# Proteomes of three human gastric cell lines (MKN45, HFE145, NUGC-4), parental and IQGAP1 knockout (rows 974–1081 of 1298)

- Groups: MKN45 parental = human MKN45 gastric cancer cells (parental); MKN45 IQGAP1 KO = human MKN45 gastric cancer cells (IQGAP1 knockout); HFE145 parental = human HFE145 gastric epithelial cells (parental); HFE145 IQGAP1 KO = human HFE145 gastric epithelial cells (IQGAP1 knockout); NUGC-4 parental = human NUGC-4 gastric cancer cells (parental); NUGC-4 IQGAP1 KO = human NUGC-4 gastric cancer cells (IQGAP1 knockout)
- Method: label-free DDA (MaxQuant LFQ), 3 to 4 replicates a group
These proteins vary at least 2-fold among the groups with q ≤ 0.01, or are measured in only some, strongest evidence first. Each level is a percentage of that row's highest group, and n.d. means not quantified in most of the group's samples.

- TRAM1 – Translocating chain-associated membrane protein 1: MKN45 parental = 65, MKN45 IQGAP1 KO = 61, HFE145 parental = 71, HFE145 IQGAP1 KO = 41, NUGC-4 parental = 100, NUGC-4 IQGAP1 KO = 60
- RPS14 – Small ribosomal subunit protein uS11: MKN45 parental = 67, MKN45 IQGAP1 KO = 71, HFE145 parental = 90, HFE145 IQGAP1 KO = 100, NUGC-4 parental = 47, NUGC-4 IQGAP1 KO = 58
- PPIA – Peptidyl-prolyl cis-trans isomerase A: MKN45 parental = 96, MKN45 IQGAP1 KO = 88, HFE145 parental = 49, HFE145 IQGAP1 KO = 61, NUGC-4 parental = 83, NUGC-4 IQGAP1 KO = 100
- MRPL39 – Large ribosomal subunit protein mL39: MKN45 parental = 76, MKN45 IQGAP1 KO = 58, HFE145 parental = 40, HFE145 IQGAP1 KO = n.d., NUGC-4 parental = 100, NUGC-4 IQGAP1 KO = 88
- NUCB1 – Nucleobindin-1: MKN45 parental = 94, MKN45 IQGAP1 KO = 100, HFE145 parental = 41, HFE145 IQGAP1 KO = 55, NUGC-4 parental = 86, NUGC-4 IQGAP1 KO = 58
- SCD – Stearoyl-CoA desaturase: MKN45 parental = 98, MKN45 IQGAP1 KO = 66, HFE145 parental = 40, HFE145 IQGAP1 KO = 47, NUGC-4 parental = 100, NUGC-4 IQGAP1 KO = 71
- TMX1 – Thioredoxin-related transmembrane protein 1: MKN45 parental = 55, MKN45 IQGAP1 KO = 68, HFE145 parental = 76, HFE145 IQGAP1 KO = 46, NUGC-4 parental = 100, NUGC-4 IQGAP1 KO = 67
- VAPA – Vesicle-associated membrane protein-associated protein A: MKN45 parental = 44, MKN45 IQGAP1 KO = 62, HFE145 parental = 55, HFE145 IQGAP1 KO = 48, NUGC-4 parental = 100, NUGC-4 IQGAP1 KO = 68
- EIF3A – Eukaryotic translation initiation factor 3 subunit A: MKN45 parental = 68, MKN45 IQGAP1 KO = 54, HFE145 parental = 88, HFE145 IQGAP1 KO = 100, NUGC-4 parental = 49, NUGC-4 IQGAP1 KO = 53
- SCFD1 – Sec1 family domain-containing protein 1: MKN45 parental = 96, MKN45 IQGAP1 KO = 100, HFE145 parental = 59, HFE145 IQGAP1 KO = 44, NUGC-4 parental = 94, NUGC-4 IQGAP1 KO = 68
- RPS3 – Small ribosomal subunit protein uS3: MKN45 parental = 77, MKN45 IQGAP1 KO = 79, HFE145 parental = 95, HFE145 IQGAP1 KO = 100, NUGC-4 parental = 49, NUGC-4 IQGAP1 KO = 57
- ZDHHC5 – Palmitoyltransferase ZDHHC5: MKN45 parental = 49, MKN45 IQGAP1 KO = 60, HFE145 parental = 91, HFE145 IQGAP1 KO = 100, NUGC-4 parental = 38, NUGC-4 IQGAP1 KO = 43
- CHCHD2/CHCHD2P9 – Coiled-coil-helix-coiled-coil-helix domain-containing protein 2: MKN45 parental = 100, MKN45 IQGAP1 KO = 70, HFE145 parental = n.d., HFE145 IQGAP1 KO = n.d., NUGC-4 parental = 50, NUGC-4 IQGAP1 KO = 40
- YBX3 – Y-box-binding protein 3: MKN45 parental = 41, MKN45 IQGAP1 KO = 44, HFE145 parental = 59, HFE145 IQGAP1 KO = 100, NUGC-4 parental = 43, NUGC-4 IQGAP1 KO = 41
- EEF1D – Elongation factor 1-delta: MKN45 parental = 71, MKN45 IQGAP1 KO = 48, HFE145 parental = 78, HFE145 IQGAP1 KO = 100, NUGC-4 parental = 42, NUGC-4 IQGAP1 KO = 42
- PTPN1 – Tyrosine-protein phosphatase non-receptor type 1: MKN45 parental = 71, MKN45 IQGAP1 KO = 80, HFE145 parental = 100, HFE145 IQGAP1 KO = 67, NUGC-4 parental = 50, NUGC-4 IQGAP1 KO = 38
- YWHAZ – 14-3-3 protein zeta/delta: MKN45 parental = 44, MKN45 IQGAP1 KO = 52, HFE145 parental = 80, HFE145 IQGAP1 KO = 100, NUGC-4 parental = 47, NUGC-4 IQGAP1 KO = 62
- SURF1 – Surfeit locus protein 1: MKN45 parental = 98, MKN45 IQGAP1 KO = 73, HFE145 parental = 41, HFE145 IQGAP1 KO = n.d., NUGC-4 parental = 100, NUGC-4 IQGAP1 KO = 91
- SDC4 – Syndecan-4: MKN45 parental = 100, MKN45 IQGAP1 KO = 69, HFE145 parental = 33, HFE145 IQGAP1 KO = 40, NUGC-4 parental = 44, NUGC-4 IQGAP1 KO = 47
- COPS3 – COP9 signalosome complex subunit 3: MKN45 parental = 58, MKN45 IQGAP1 KO = 52, HFE145 parental = 96, HFE145 IQGAP1 KO = 100, NUGC-4 parental = 35, NUGC-4 IQGAP1 KO = n.d.
- PARK7 – Parkinson disease protein 7: MKN45 parental = 56, MKN45 IQGAP1 KO = 49, HFE145 parental = 89, HFE145 IQGAP1 KO = 100, NUGC-4 parental = 55, NUGC-4 IQGAP1 KO = 59
- CNBP – CCHC-type zinc finger nucleic acid binding protein: MKN45 parental = 57, MKN45 IQGAP1 KO = 68, HFE145 parental = 81, HFE145 IQGAP1 KO = 100, NUGC-4 parental = 61, NUGC-4 IQGAP1 KO = 38
- HEXB – Beta-hexosaminidase subunit beta: MKN45 parental = 38, MKN45 IQGAP1 KO = 50, HFE145 parental = 43, HFE145 IQGAP1 KO = 41, NUGC-4 parental = 100, NUGC-4 IQGAP1 KO = 94
- ST7 – Suppressor of tumorigenicity 7 protein: MKN45 parental = 100, MKN45 IQGAP1 KO = 87, HFE145 parental = 37, HFE145 IQGAP1 KO = n.d., NUGC-4 parental = 49, NUGC-4 IQGAP1 KO = n.d.
- MCCC1 – Methylcrotonoyl-CoA carboxylase subunit alpha, mitochondrial: MKN45 parental = 44, MKN45 IQGAP1 KO = 48, HFE145 parental = n.d., HFE145 IQGAP1 KO = n.d., NUGC-4 parental = 100, NUGC-4 IQGAP1 KO = 72
- TXN – Thioredoxin: MKN45 parental = 43, MKN45 IQGAP1 KO = 52, HFE145 parental = 45, HFE145 IQGAP1 KO = 46, NUGC-4 parental = 74, NUGC-4 IQGAP1 KO = 100
- CSNK1A1 – Casein kinase I isoform alpha: MKN45 parental = 81, MKN45 IQGAP1 KO = 88, HFE145 parental = 54, HFE145 IQGAP1 KO = 47, NUGC-4 parental = 100, NUGC-4 IQGAP1 KO = 79
- DAD1 – Dolichyl-diphosphooligosaccharide--protein glycosyltransferase subunit DAD1: MKN45 parental = 86, MKN45 IQGAP1 KO = 81, HFE145 parental = 56, HFE145 IQGAP1 KO = 40, NUGC-4 parental = 100, NUGC-4 IQGAP1 KO = 72
- H1-5 – Histone H1.5: MKN45 parental = 37, MKN45 IQGAP1 KO = 41, HFE145 parental = 67, HFE145 IQGAP1 KO = 92, NUGC-4 parental = 94, NUGC-4 IQGAP1 KO = 100
- AFAP1 – Actin filament-associated protein 1: MKN45 parental = n.d., MKN45 IQGAP1 KO = 39, HFE145 parental = 86, HFE145 IQGAP1 KO = 100, NUGC-4 parental = n.d., NUGC-4 IQGAP1 KO = n.d.
- CYP2S1 – Cytochrome P450 2S1: MKN45 parental = 100, MKN45 IQGAP1 KO = 75, HFE145 parental = 37, HFE145 IQGAP1 KO = n.d., NUGC-4 parental = 79, NUGC-4 IQGAP1 KO = n.d.
- SSR4 – Translocon-associated protein subunit delta: MKN45 parental = 84, MKN45 IQGAP1 KO = 84, HFE145 parental = 64, HFE145 IQGAP1 KO = 45, NUGC-4 parental = 100, NUGC-4 IQGAP1 KO = 51
- TMEM165 – Putative divalent cation/proton antiporter TMEM165: MKN45 parental = 70, MKN45 IQGAP1 KO = 89, HFE145 parental = 53, HFE145 IQGAP1 KO = 34, NUGC-4 parental = 100, NUGC-4 IQGAP1 KO = 61
- EHHADH – Peroxisomal bifunctional enzyme: MKN45 parental = 54, MKN45 IQGAP1 KO = 100, HFE145 parental = n.d., HFE145 IQGAP1 KO = n.d., NUGC-4 parental = 29, NUGC-4 IQGAP1 KO = n.d.
- TOMM7 – Mitochondrial import receptor subunit TOM7 homolog: MKN45 parental = 100, MKN45 IQGAP1 KO = 70, HFE145 parental = 37, HFE145 IQGAP1 KO = 31, NUGC-4 parental = 79, NUGC-4 IQGAP1 KO = 66
- TMEM30A – Cell cycle control protein 50A: MKN45 parental = 100, MKN45 IQGAP1 KO = 92, HFE145 parental = 44, HFE145 IQGAP1 KO = 46, NUGC-4 parental = 50, NUGC-4 IQGAP1 KO = 44
- EEF1E1 – Eukaryotic translation elongation factor 1 epsilon-1: MKN45 parental = 100, MKN45 IQGAP1 KO = 91, HFE145 parental = 61, HFE145 IQGAP1 KO = 60, NUGC-4 parental = 50, NUGC-4 IQGAP1 KO = 61
- RAP1A – Ras-related protein Rap-1A: MKN45 parental = 41, MKN45 IQGAP1 KO = 39, HFE145 parental = 57, HFE145 IQGAP1 KO = 100, NUGC-4 parental = 35, NUGC-4 IQGAP1 KO = n.d.
- HMGCS2 – Hydroxymethylglutaryl-CoA synthase, mitochondrial: MKN45 parental = 53, MKN45 IQGAP1 KO = 100, HFE145 parental = n.d., HFE145 IQGAP1 KO = n.d., NUGC-4 parental = n.d., NUGC-4 IQGAP1 KO = n.d.
- COX11 – Cytochrome c oxidase assembly protein COX11, mitochondrial: MKN45 parental = 100, MKN45 IQGAP1 KO = 53, HFE145 parental = 38, HFE145 IQGAP1 KO = n.d., NUGC-4 parental = 70, NUGC-4 IQGAP1 KO = 60
- TAGLN – Transgelin: MKN45 parental = n.d., MKN45 IQGAP1 KO = 39, HFE145 parental = 67, HFE145 IQGAP1 KO = 100, NUGC-4 parental = n.d., NUGC-4 IQGAP1 KO = n.d.
- PMPCA – Mitochondrial-processing peptidase subunit alpha: MKN45 parental = 48, MKN45 IQGAP1 KO = 40, HFE145 parental = n.d., HFE145 IQGAP1 KO = n.d., NUGC-4 parental = 100, NUGC-4 IQGAP1 KO = 72
- PTPN11 – Tyrosine-protein phosphatase non-receptor type 11: MKN45 parental = 50, MKN45 IQGAP1 KO = 49, HFE145 parental = 88, HFE145 IQGAP1 KO = 100, NUGC-4 parental = 59, NUGC-4 IQGAP1 KO = 90
- TXNRD1 – Thioredoxin reductase 1, cytoplasmic: MKN45 parental = 50, MKN45 IQGAP1 KO = 42, HFE145 parental = 73, HFE145 IQGAP1 KO = 64, NUGC-4 parental = 100, NUGC-4 IQGAP1 KO = 86
- PKN2 – Serine/threonine-protein kinase N2: MKN45 parental = 37, MKN45 IQGAP1 KO = 58, HFE145 parental = 83, HFE145 IQGAP1 KO = 100, NUGC-4 parental = n.d., NUGC-4 IQGAP1 KO = n.d.
- CSDE1 – Cold shock domain-containing protein E1: MKN45 parental = 52, MKN45 IQGAP1 KO = 51, HFE145 parental = 79, HFE145 IQGAP1 KO = 100, NUGC-4 parental = 45, NUGC-4 IQGAP1 KO = n.d.
- SEC61G – Protein transport protein Sec61 subunit gamma: MKN45 parental = 92, MKN45 IQGAP1 KO = 100, HFE145 parental = 82, HFE145 IQGAP1 KO = 48, NUGC-4 parental = 100, NUGC-4 IQGAP1 KO = 35
- RPL5 – Large ribosomal subunit protein uL18: MKN45 parental = 59, MKN45 IQGAP1 KO = 59, HFE145 parental = 72, HFE145 IQGAP1 KO = 100, NUGC-4 parental = 46, NUGC-4 IQGAP1 KO = 41
- UGGT1 – UDP-glucose:glycoprotein glucosyltransferase 1: MKN45 parental = 59, MKN45 IQGAP1 KO = 63, HFE145 parental = 41, HFE145 IQGAP1 KO = 38, NUGC-4 parental = 81, NUGC-4 IQGAP1 KO = 100
- EPRS1 – Bifunctional glutamate/proline--tRNA ligase: MKN45 parental = 56, MKN45 IQGAP1 KO = 53, HFE145 parental = 47, HFE145 IQGAP1 KO = 55, NUGC-4 parental = 74, NUGC-4 IQGAP1 KO = 100
- ATP6V0A1 – V-type proton ATPase 116 kDa subunit a 1: MKN45 parental = 52, MKN45 IQGAP1 KO = 46, HFE145 parental = 90, HFE145 IQGAP1 KO = 76, NUGC-4 parental = 100, NUGC-4 IQGAP1 KO = 93
- AGPS – Alkyldihydroxyacetonephosphate synthase, peroxisomal: MKN45 parental = 43, MKN45 IQGAP1 KO = 47, HFE145 parental = 44, HFE145 IQGAP1 KO = 44, NUGC-4 parental = 100, NUGC-4 IQGAP1 KO = 77
- PTDSS2 – Phosphatidylserine synthase 2: MKN45 parental = 44, MKN45 IQGAP1 KO = 39, HFE145 parental = 100, HFE145 IQGAP1 KO = 79, NUGC-4 parental = 77, NUGC-4 IQGAP1 KO = 71
- EDF1 – Endothelial differentiation-related factor 1: MKN45 parental = 60, MKN45 IQGAP1 KO = 85, HFE145 parental = 90, HFE145 IQGAP1 KO = 100, NUGC-4 parental = 45, NUGC-4 IQGAP1 KO = 36
- UBAC2 – Ubiquitin-associated domain-containing protein 2: MKN45 parental = 100, MKN45 IQGAP1 KO = 74, HFE145 parental = 40, HFE145 IQGAP1 KO = n.d., NUGC-4 parental = 37, NUGC-4 IQGAP1 KO = n.d.
- MISP – Mitotic interactor and substrate of PLK1: MKN45 parental = 37, MKN45 IQGAP1 KO = 46, HFE145 parental = n.d., HFE145 IQGAP1 KO = n.d., NUGC-4 parental = 60, NUGC-4 IQGAP1 KO = 100
- CHMP4B – Charged multivesicular body protein 4b: MKN45 parental = 71, MKN45 IQGAP1 KO = 64, HFE145 parental = 100, HFE145 IQGAP1 KO = 86, NUGC-4 parental = 39, NUGC-4 IQGAP1 KO = 62
- HMGB3 – High mobility group protein B3: MKN45 parental = 100, MKN45 IQGAP1 KO = 45, HFE145 parental = 57, HFE145 IQGAP1 KO = 68, NUGC-4 parental = 68, NUGC-4 IQGAP1 KO = 88
- HSPH1 – Heat shock protein 105 kDa: MKN45 parental = 60, MKN45 IQGAP1 KO = 59, HFE145 parental = 100, HFE145 IQGAP1 KO = 91, NUGC-4 parental = 41, NUGC-4 IQGAP1 KO = 50
- DENR – Density-regulated protein: MKN45 parental = 57, MKN45 IQGAP1 KO = 34, HFE145 parental = 45, HFE145 IQGAP1 KO = 100, NUGC-4 parental = 55, NUGC-4 IQGAP1 KO = 67
- PSMB3 – Proteasome subunit beta type-3: MKN45 parental = 53, MKN45 IQGAP1 KO = 52, HFE145 parental = 71, HFE145 IQGAP1 KO = 100, NUGC-4 parental = 40, NUGC-4 IQGAP1 KO = 56
- BAG3 – BAG family molecular chaperone regulator 3: MKN45 parental = 56, MKN45 IQGAP1 KO = 49, HFE145 parental = 100, HFE145 IQGAP1 KO = 97, NUGC-4 parental = 47, NUGC-4 IQGAP1 KO = 44
- SPTLC1 – Serine palmitoyltransferase 1: MKN45 parental = 39, MKN45 IQGAP1 KO = 44, HFE145 parental = 64, HFE145 IQGAP1 KO = 40, NUGC-4 parental = 100, NUGC-4 IQGAP1 KO = 69
- ABCC1 – Multidrug resistance-associated protein 1: MKN45 parental = 98, MKN45 IQGAP1 KO = 100, HFE145 parental = 85, HFE145 IQGAP1 KO = 68, NUGC-4 parental = 48, NUGC-4 IQGAP1 KO = 40
- CAPRIN1 – Caprin-1: MKN45 parental = 59, MKN45 IQGAP1 KO = 48, HFE145 parental = 83, HFE145 IQGAP1 KO = 100, NUGC-4 parental = 36, NUGC-4 IQGAP1 KO = 39
- BASP1 – Brain acid soluble protein 1: MKN45 parental = n.d., MKN45 IQGAP1 KO = n.d., HFE145 parental = 63, HFE145 IQGAP1 KO = 100, NUGC-4 parental = n.d., NUGC-4 IQGAP1 KO = n.d.
- TMED2 – Transmembrane emp24 domain-containing protein 2: MKN45 parental = 68, MKN45 IQGAP1 KO = 100, HFE145 parental = 64, HFE145 IQGAP1 KO = 34, NUGC-4 parental = 88, NUGC-4 IQGAP1 KO = 67
- TIMM21 – Mitochondrial import inner membrane translocase subunit Tim21: MKN45 parental = 100, MKN45 IQGAP1 KO = 86, HFE145 parental = 43, HFE145 IQGAP1 KO = n.d., NUGC-4 parental = 82, NUGC-4 IQGAP1 KO = 74
- HSPA1B/HSPA1A – Heat shock 70 kDa protein 1B: MKN45 parental = 54, MKN45 IQGAP1 KO = 49, HFE145 parental = 68, HFE145 IQGAP1 KO = 76, NUGC-4 parental = 92, NUGC-4 IQGAP1 KO = 100
- MRPS35 – Small ribosomal subunit protein mS35: MKN45 parental = 85, MKN45 IQGAP1 KO = 100, HFE145 parental = 38, HFE145 IQGAP1 KO = n.d., NUGC-4 parental = 71, NUGC-4 IQGAP1 KO = 56
- CHDH – Choline dehydrogenase, mitochondrial: MKN45 parental = 74, MKN45 IQGAP1 KO = 35, HFE145 parental = n.d., HFE145 IQGAP1 KO = n.d., NUGC-4 parental = 100, NUGC-4 IQGAP1 KO = 66
- COPG2 – Coatomer subunit gamma-2: MKN45 parental = n.d., MKN45 IQGAP1 KO = 40, HFE145 parental = 100, HFE145 IQGAP1 KO = 55, NUGC-4 parental = n.d., NUGC-4 IQGAP1 KO = n.d.
- RCC2 – Protein RCC2: MKN45 parental = 100, MKN45 IQGAP1 KO = 75, HFE145 parental = 46, HFE145 IQGAP1 KO = 53, NUGC-4 parental = 65, NUGC-4 IQGAP1 KO = 71
- UBXN1 – UBX domain-containing protein 1: MKN45 parental = n.d., MKN45 IQGAP1 KO = 38, HFE145 parental = 87, HFE145 IQGAP1 KO = 100, NUGC-4 parental = n.d., NUGC-4 IQGAP1 KO = n.d.
- RPS17 – Small ribosomal subunit protein eS17: MKN45 parental = 62, MKN45 IQGAP1 KO = 63, HFE145 parental = 77, HFE145 IQGAP1 KO = 100, NUGC-4 parental = 42, NUGC-4 IQGAP1 KO = 48
- MICU1 – Calcium uptake protein 1, mitochondrial: MKN45 parental = 100, MKN45 IQGAP1 KO = 72, HFE145 parental = 41, HFE145 IQGAP1 KO = n.d., NUGC-4 parental = 61, NUGC-4 IQGAP1 KO = 44
- TRIM28 – Transcription intermediary factor 1-beta: MKN45 parental = 100, MKN45 IQGAP1 KO = 84, HFE145 parental = 66, HFE145 IQGAP1 KO = 63, NUGC-4 parental = 63, NUGC-4 IQGAP1 KO = 40
- CNOT1 – CCR4-NOT transcription complex subunit 1: MKN45 parental = 71, MKN45 IQGAP1 KO = 60, HFE145 parental = 85, HFE145 IQGAP1 KO = 100, NUGC-4 parental = 40, NUGC-4 IQGAP1 KO = 49
- MRPL41 – Large ribosomal subunit protein mL41: MKN45 parental = 80, MKN45 IQGAP1 KO = 53, HFE145 parental = 49, HFE145 IQGAP1 KO = 40, NUGC-4 parental = 100, NUGC-4 IQGAP1 KO = 79
- WDFY1 – WD repeat and FYVE domain-containing protein 1: MKN45 parental = n.d., MKN45 IQGAP1 KO = 61, HFE145 parental = 97, HFE145 IQGAP1 KO = 100, NUGC-4 parental = 54, NUGC-4 IQGAP1 KO = 42
- MGST2 – Microsomal glutathione S-transferase 2: MKN45 parental = 100, MKN45 IQGAP1 KO = 96, HFE145 parental = n.d., HFE145 IQGAP1 KO = n.d., NUGC-4 parental = 42, NUGC-4 IQGAP1 KO = n.d.
- UFM1 – Ubiquitin-fold modifier 1: MKN45 parental = 47, MKN45 IQGAP1 KO = 45, HFE145 parental = n.d., HFE145 IQGAP1 KO = n.d., NUGC-4 parental = 100, NUGC-4 IQGAP1 KO = 71
- MRPL48 – Large ribosomal subunit protein mL48: MKN45 parental = 74, MKN45 IQGAP1 KO = 49, HFE145 parental = n.d., HFE145 IQGAP1 KO = n.d., NUGC-4 parental = 100, NUGC-4 IQGAP1 KO = 86
- IARS2 – Isoleucine--tRNA ligase, mitochondrial: MKN45 parental = 43, MKN45 IQGAP1 KO = 48, HFE145 parental = n.d., HFE145 IQGAP1 KO = n.d., NUGC-4 parental = 100, NUGC-4 IQGAP1 KO = 80
- PPIC – Peptidyl-prolyl cis-trans isomerase C: MKN45 parental = 77, MKN45 IQGAP1 KO = 85, HFE145 parental = 54, HFE145 IQGAP1 KO = 44, NUGC-4 parental = 100, NUGC-4 IQGAP1 KO = 79
- ORMDL2/ORMDL1 – ORM1-like protein 2: MKN45 parental = 53, MKN45 IQGAP1 KO = 43, HFE145 parental = 51, HFE145 IQGAP1 KO = n.d., NUGC-4 parental = 100, NUGC-4 IQGAP1 KO = n.d.
- SEC23A – Protein transport protein Sec23A: MKN45 parental = 44, MKN45 IQGAP1 KO = 63, HFE145 parental = 90, HFE145 IQGAP1 KO = 100, NUGC-4 parental = 70, NUGC-4 IQGAP1 KO = 61
- SSR1 – Translocon-associated protein subunit alpha: MKN45 parental = 92, MKN45 IQGAP1 KO = 100, HFE145 parental = 71, HFE145 IQGAP1 KO = 44, NUGC-4 parental = 77, NUGC-4 IQGAP1 KO = 41
- UBAP2 – Ubiquitin-associated protein 2: MKN45 parental = 53, MKN45 IQGAP1 KO = 44, HFE145 parental = 61, HFE145 IQGAP1 KO = 54, NUGC-4 parental = 74, NUGC-4 IQGAP1 KO = 100
- ARL8B – ADP-ribosylation factor-like protein 8B: MKN45 parental = 41, MKN45 IQGAP1 KO = 42, HFE145 parental = 61, HFE145 IQGAP1 KO = 56, NUGC-4 parental = 96, NUGC-4 IQGAP1 KO = 100
- CNTNAP1 – Contactin-associated protein 1: MKN45 parental = n.d., MKN45 IQGAP1 KO = n.d., HFE145 parental = 100, HFE145 IQGAP1 KO = 43, NUGC-4 parental = n.d., NUGC-4 IQGAP1 KO = n.d.
- AP2A2 – AP-2 complex subunit alpha-2: MKN45 parental = 46, MKN45 IQGAP1 KO = 45, HFE145 parental = 85, HFE145 IQGAP1 KO = 100, NUGC-4 parental = 60, NUGC-4 IQGAP1 KO = 75
- CASK – Peripheral plasma membrane protein CASK: MKN45 parental = 84, MKN45 IQGAP1 KO = 65, HFE145 parental = 100, HFE145 IQGAP1 KO = 81, NUGC-4 parental = 39, NUGC-4 IQGAP1 KO = 42
- RAB35 – Ras-related protein Rab-35: MKN45 parental = 45, MKN45 IQGAP1 KO = 57, HFE145 parental = 83, HFE145 IQGAP1 KO = 99, NUGC-4 parental = 81, NUGC-4 IQGAP1 KO = 100
- PSMA1 – Proteasome subunit alpha type-1: MKN45 parental = 45, MKN45 IQGAP1 KO = 49, HFE145 parental = 60, HFE145 IQGAP1 KO = 100, NUGC-4 parental = 63, NUGC-4 IQGAP1 KO = 71
- FBH1 – F-box DNA helicase 1: MKN45 parental = n.d., MKN45 IQGAP1 KO = 42, HFE145 parental = 94, HFE145 IQGAP1 KO = 92, NUGC-4 parental = 57, NUGC-4 IQGAP1 KO = 100
- STIP1 – Stress-induced-phosphoprotein 1: MKN45 parental = 45, MKN45 IQGAP1 KO = 47, HFE145 parental = 67, HFE145 IQGAP1 KO = 100, NUGC-4 parental = 62, NUGC-4 IQGAP1 KO = 67
- ACTG1 – Actin, cytoplasmic 2: MKN45 parental = 49, MKN45 IQGAP1 KO = 47, HFE145 parental = 74, HFE145 IQGAP1 KO = 100, NUGC-4 parental = 42, NUGC-4 IQGAP1 KO = 66
- HSP90AA1 – Heat shock protein HSP 90-alpha: MKN45 parental = 68, MKN45 IQGAP1 KO = 49, HFE145 parental = 71, HFE145 IQGAP1 KO = 68, NUGC-4 parental = 76, NUGC-4 IQGAP1 KO = 100
- CLTA – Clathrin light chain A: MKN45 parental = 37, MKN45 IQGAP1 KO = 46, HFE145 parental = 52, HFE145 IQGAP1 KO = 62, NUGC-4 parental = 77, NUGC-4 IQGAP1 KO = 100
- ARFGAP2 – ADP-ribosylation factor GTPase-activating protein 2: MKN45 parental = 87, MKN45 IQGAP1 KO = 67, HFE145 parental = 49, HFE145 IQGAP1 KO = 38, NUGC-4 parental = 95, NUGC-4 IQGAP1 KO = 100
- RTN4 – Reticulon-4: MKN45 parental = 42, MKN45 IQGAP1 KO = 59, HFE145 parental = 87, HFE145 IQGAP1 KO = 71, NUGC-4 parental = 100, NUGC-4 IQGAP1 KO = 90
- FKBP10 – Peptidyl-prolyl cis-trans isomerase FKBP10: MKN45 parental = n.d., MKN45 IQGAP1 KO = 37, HFE145 parental = 100, HFE145 IQGAP1 KO = 63, NUGC-4 parental = n.d., NUGC-4 IQGAP1 KO = n.d.
- HM13 – Signal peptide peptidase: MKN45 parental = 83, MKN45 IQGAP1 KO = 85, HFE145 parental = 56, HFE145 IQGAP1 KO = 49, NUGC-4 parental = 100, NUGC-4 IQGAP1 KO = 61
- STAM – Signal transducing adapter molecule 1: MKN45 parental = 66, MKN45 IQGAP1 KO = 52, HFE145 parental = 74, HFE145 IQGAP1 KO = 100, NUGC-4 parental = 42, NUGC-4 IQGAP1 KO = 56
- WARS1 – Tryptophan--tRNA ligase, cytoplasmic: MKN45 parental = 86, MKN45 IQGAP1 KO = 100, HFE145 parental = 81, HFE145 IQGAP1 KO = 66, NUGC-4 parental = 47, NUGC-4 IQGAP1 KO = 61
- EIF4G1 – Eukaryotic translation initiation factor 4 gamma 1: MKN45 parental = 50, MKN45 IQGAP1 KO = 53, HFE145 parental = 84, HFE145 IQGAP1 KO = 100, NUGC-4 parental = 55, NUGC-4 IQGAP1 KO = 59
- AHCY – Adenosylhomocysteinase: MKN45 parental = 100, MKN45 IQGAP1 KO = 82, HFE145 parental = 82, HFE145 IQGAP1 KO = 98, NUGC-4 parental = 47, NUGC-4 IQGAP1 KO = 69